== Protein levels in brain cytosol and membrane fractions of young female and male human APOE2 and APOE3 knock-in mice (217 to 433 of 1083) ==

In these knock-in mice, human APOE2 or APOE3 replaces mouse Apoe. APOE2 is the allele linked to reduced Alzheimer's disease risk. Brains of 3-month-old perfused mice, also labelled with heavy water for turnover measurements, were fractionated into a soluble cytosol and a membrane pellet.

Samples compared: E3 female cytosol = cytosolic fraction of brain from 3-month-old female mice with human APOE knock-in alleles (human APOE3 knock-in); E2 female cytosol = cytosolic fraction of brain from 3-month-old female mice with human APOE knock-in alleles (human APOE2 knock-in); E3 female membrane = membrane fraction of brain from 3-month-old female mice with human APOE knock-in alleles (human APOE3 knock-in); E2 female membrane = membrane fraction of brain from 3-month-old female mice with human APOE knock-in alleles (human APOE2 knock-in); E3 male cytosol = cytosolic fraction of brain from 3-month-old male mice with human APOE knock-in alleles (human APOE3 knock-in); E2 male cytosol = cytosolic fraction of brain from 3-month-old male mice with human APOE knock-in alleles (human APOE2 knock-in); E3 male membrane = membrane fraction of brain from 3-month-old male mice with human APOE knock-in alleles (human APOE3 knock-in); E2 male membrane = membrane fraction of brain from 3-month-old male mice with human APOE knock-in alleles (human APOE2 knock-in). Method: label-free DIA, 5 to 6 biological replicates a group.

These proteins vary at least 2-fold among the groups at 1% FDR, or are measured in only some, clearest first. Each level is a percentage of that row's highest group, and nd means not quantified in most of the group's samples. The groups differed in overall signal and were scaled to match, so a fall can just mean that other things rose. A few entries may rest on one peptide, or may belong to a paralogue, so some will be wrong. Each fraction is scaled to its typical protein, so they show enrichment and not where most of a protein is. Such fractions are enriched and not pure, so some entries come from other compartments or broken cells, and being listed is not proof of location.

gene,E3 female cytosol,E2 female cytosol,E3 female membrane,E2 female membrane,E3 male cytosol,E2 male cytosol,E3 male membrane,E2 male membrane
Rgs7,19,17,95,100,22,24,83,83
Srsf3,32,30,89,81,19,19,96,100
Sfpq,20,20,90,91,18,19,100,96
Ncald,13,12,100,75,13,12,45,44
Cyrib,79,82,22,20,95,100,19,18
Dpysl3,96,100,25,27,98,96,18,18
Gng3,16,8,81,71,16,14,100,98
Txnl1,89,100,19,18,88,86,19,18
Flot1,11,9,71,80,11,9,99,100
Rap1gds1,85,79,23,22,98,100,19,19
Txnrd1,100,99,18,19,76,78,14,15
Cygb,84,77,31,9,88,100,5,4
Ckb,94,91,18,17,95,100,16,15
Gstm5,87,100,18,19,65,69,16,16
Lrrc57,17,14,58,62,15,15,100,99
Acsf2,74,74,33,32,100,96,21,22
Chmp6,15,11,95,94,17,14,96,100
Psmb4,89,100,23,24,88,87,24,24
Slc6a1,14,8,100,99,15,16,93,98
Ddah1,91,88,23,24,99,100,22,21
Mdh1,84,100,15,13,55,57,10,10
Ecpas,80,84,26,15,95,100,8,10
Pgm2l1,96,100,20,19,83,85,22,24
Fscn1,98,100,19,15,100,99,13,12
Cmpk1,94,87,16,16,100,99,13,13
Hba,100,69,8,9,98,98,9,10
Mtpn,100,65,20,19,69,93,10,14
Myef2,28,28,91,90,22,22,100,98
Atp2b1,9,4,61,85,20,13,100,100
Sncb,64,53,14,14,84,100,14,14
Cacna2d1,10,8,100,68,14,14,81,78
Tpt1,86,100,25,28,86,87,23,22
Ctsd,85,92,38,32,97,100,17,16
Aco1,63,65,21,14,100,100,6,7
Ncam1,17,18,100,93,21,19,69,74
Asrgl1,97,89,20,17,92,100,17,18
Tmed10,36,35,100,94,23,23,75,74
Gapdh,97,100,19,18,37,35,18,19
Arrb1,98,97,22,22,100,93,16,16
Hspa1l,38,40,100,80,4,4,91,87
Wdr1,81,84,25,24,100,100,19,19
Pea15,100,44,11,15,52,67,13,14
Cpsf7,21,21,62,60,14,13,100,96
Tppp3,86,100,22,22,76,67,18,19
Bcam,20,16,100,97,17,17,83,83
Baiap2,13,13,100,96,16,17,80,80
Lrrc59,20,17,95,100,18,19,88,80
Stx12,21,12,100,87,33,34,92,90
Cse1l,78,75,26,26,96,100,18,17
Psmc3,85,80,28,27,96,100,24,24
Psma1,87,89,23,25,95,100,18,17
Dusp3,96,100,25,23,91,93,19,18
Basp1,23,13,72,87,10,10,93,100
Fkbp1a,73,100,12,12,70,70,12,12
Slc8a2,14,10,100,97,15,14,93,97
Tnpo3,56,52,16,17,95,100,19,19
Abhd16a,17,15,78,65,16,14,96,100
Hsp90ab1,96,100,33,32,86,91,20,20
Pfkl,100,96,24,25,92,88,23,22
Tst,100,92,23,25,70,71,22,23
Snap25,17,10,100,96,21,20,95,93
Ptprd,14,15,78,100,17,16,71,72
Pak1,27,29,9,12,100,98,11,11
Psmb2,100,83,25,22,92,98,19,17
Pde1b,71,81,23,20,100,96,17,17
Nsfl1c,93,100,28,30,93,95,24,25
Ppme1,60,68,20,22,100,98,19,21
Nfasc,28,28,95,95,19,18,100,97
Arhgap32,23,26,100,96,40,39,67,65
Hnrnpa3,16,17,79,89,18,16,100,92
Ldha,94,100,15,15,81,81,15,15
Matr3,19,16,98,100,14,12,84,87
Nptx1,18,19,81,100,18,15,82,82
Prpsap2,100,94,25,27,90,90,16,15
Thy1,17,10,100,99,19,18,91,91
Fkbp8,23,21,100,89,24,23,94,92
Adcy5,16,5,90,97,12,16,100,98
Nefl,20,34,100,87,14,11,77,76
Slc7a14,20,15,100,91,22,20,62,62
Hdhd2,90,80,16,17,95,100,18,17
Rars1,81,90,23,23,94,100,38,40
Itpr1,20,16,97,100,17,17,83,100
Hagh,81,100,22,18,100,93,20,19
Snca,70,82,22,23,84,100,19,20
Crk,92,86,21,23,100,98,28,30
Cpne6,25,20,83,80,29,27,97,100
Gdi2,94,97,20,16,100,100,34,36
Ube2l3,87,77,22,21,99,100,20,20
Ppid,80,97,26,25,100,89,22,22
Psmd4,84,83,26,27,98,100,24,25
Slc27a4,25,24,87,91,32,32,98,100
Cbr1,98,95,21,22,100,100,18,17
Dpp6,19,11,100,99,19,18,97,96
Nipsnap1,15,13,100,70,15,13,68,74
Cnrip1,76,100,30,27,80,75,24,24
Bsg,8,5,73,93,8,6,100,100
Atp1a2,15,7,29,26,10,7,94,100
Glul,80,91,32,29,95,100,25,26
Psmc2,100,93,32,33,100,100,29,30
Ube2n,100,84,25,25,73,80,28,28
Acly,100,99,31,33,92,93,29,29
G3bp2,100,96,18,18,24,24,17,17
Cand1,98,100,25,27,64,67,28,28
Ube2v2,99,100,16,14,100,100,25,23
Pitpna,88,100,29,33,100,88,22,22
Tspan7,14,11,67,78,13,11,100,86
Dbi,100,55,15,14,65,93,16,14
Ppp5c,86,100,10,15,83,78,22,23
Dpysl5,82,91,24,27,99,100,25,25
Naca,73,84,37,34,100,91,24,23
Pi4ka,21,16,98,81,20,19,99,100
Psmc1,82,77,24,19,98,100,15,16
Ppp1r7,100,90,17,19,94,95,28,28
Efhd2,86,82,18,17,100,95,13,13
Phyhip,81,100,29,28,73,71,22,23
Gna11,33,25,99,100,6,6,82,82
Qdpr,95,100,32,30,90,87,24,24
Pfkp,89,100,25,23,92,91,26,26
Naxe,99,100,32,33,83,93,21,22
Pitpnm2,19,25,100,93,31,33,82,87
Eif3c,70,75,19,25,100,100,26,25
Asap1,14,18,36,30,24,23,100,97
Palm,15,13,100,84,60,59,92,95
Crym,92,100,14,18,67,71,21,23
Vcpip1,16,15,37,30,100,98,25,25
Ola1,75,80,23,20,100,94,17,18
Glrx3,93,87,29,25,100,98,22,22
Map1lc3b,20,18,100,94,13,10,18,18
Fech,30,30,90,97,30,31,100,98
Htt,99,100,20,19,44,46,16,15
Itpa,67,100,25,27,97,100,23,24
Slc1a2,15,7,48,88,10,8,99,100
Acot9,83,100,27,24,83,77,24,23
Nrxn3,21,23,92,100,39,36,98,95
Hspa4,92,100,25,28,86,86,28,29
Diras2,82,100,28,26,76,76,24,25
Atp1b1,18,11,86,94,11,9,100,85
Psma6,81,84,21,19,98,100,20,19
Lap3,100,98,27,30,93,89,29,29
Gdap1l1,17,16,100,86,26,27,98,96
Snx2,99,98,32,31,100,96,28,26
Cops2,96,89,35,38,98,100,21,21
Bsn,24,20,77,74,21,22,99,100
Ncdn,86,94,31,31,90,100,26,25
Myo18a,25,20,86,100,21,18,58,57
Shroom2,82,76,19,20,96,100,17,15
Cadm4,17,18,100,66,11,12,60,62
Psmd6,100,78,19,23,64,71,25,26
Prdx1,67,67,29,25,100,100,23,23
Mthfd1,99,100,25,20,73,74,17,16
Hnrnpa1,27,28,97,99,27,24,94,100
Eprs1,85,92,11,14,95,100,15,14
Actn4,47,40,98,100,25,21,96,97
Spag9,100,93,34,30,87,88,20,22
Hnrnpm,32,35,100,85,15,14,84,86
Eef1g,93,100,33,38,96,99,40,40
Phyhipl,100,99,34,27,91,89,21,20
Sptbn1,27,24,95,95,28,28,100,100
Rpn2,26,24,78,73,24,24,96,100
Kif21a,75,76,26,30,100,100,27,28
Acot2,100,96,26,24,98,94,25,25
Aars1,88,97,36,50,100,100,20,21
Lasp1,81,93,34,33,99,100,30,30
Yars1,88,100,20,27,84,84,24,24
Sv2b,25,16,75,83,34,32,100,99
Bpnt1,88,100,30,36,95,88,23,23
Psmd2,60,62,20,19,100,99,17,17
Pip4k2b,100,100,16,16,73,72,13,13
Xpo1,80,86,32,30,100,99,27,27
Nefm,18,27,100,86,18,15,83,81
Tsnax,88,84,27,19,96,100,15,16
Aldh1l1,91,100,38,38,94,93,25,28
Eif5,81,88,28,29,100,99,24,26
Ube2m,85,80,30,27,95,100,22,24
Ina,16,26,95,86,22,19,98,100
Ppp2r2a,83,89,38,39,100,97,34,35
Vsnl1,26,27,100,92,35,33,89,86
Hpcal1,20,18,100,76,24,27,66,65
Mapk3,91,100,31,31,85,84,16,16
Gps1,73,71,25,23,98,100,21,21
Purb,81,100,41,39,90,72,20,15
Myh9,32,34,100,97,34,33,86,87
Gars1,90,100,25,27,70,70,30,31
Tmem163,28,14,83,100,27,28,86,87
Arl6ip5,23,19,100,99,33,32,84,88
Hmgb1,100,85,25,16,87,86,24,26
Agap2,25,19,61,71,30,30,100,99
Vars1,99,100,17,21,69,69,20,20
Ckmt1,27,33,100,84,25,24,86,90
Fis1,28,19,95,82,21,24,93,100
Auh,33,30,100,89,21,19,77,76
Cyb5b,15,14,82,87,10,11,100,98
Ddx5,16,17,100,72,14,15,72,73
Hnrnpc,24,28,79,95,17,14,100,97
Napb,22,19,100,93,24,22,87,83
Glod4,100,99,42,37,90,91,25,25
Vat1l,86,87,19,22,89,100,16,14
Stip1,98,93,33,35,99,100,33,31
Psmc6,98,92,30,27,98,100,27,28
Eef2,85,94,30,28,100,98,26,27
Stx7,32,23,93,100,32,31,87,87
Hnrnpul2,37,36,84,80,29,26,95,100
Syt12,45,51,79,100,9,8,78,85
Hbb-b1,100,80,10,10,46,62,10,11
Ncam2,10,7,100,63,18,18,57,56
Hsph1,95,100,39,39,96,96,34,33
Hspa4l,94,100,31,30,86,87,31,32
Cfl1,68,73,22,24,100,98,21,22
Atp2a2,27,26,100,95,34,32,78,81
Dstn,78,100,26,21,53,54,12,14
Hsd17b11,36,30,84,88,37,37,95,100
Tapt1,14,12,76,78,24,32,92,100
Map2k4,84,78,26,23,99,100,27,26
Pfn2,91,100,18,16,56,49,19,19
Tecr,24,22,82,82,38,41,100,95
Tmem35a,27,23,93,100,28,26,96,95
Pspc1,34,35,100,100,39,41,95,97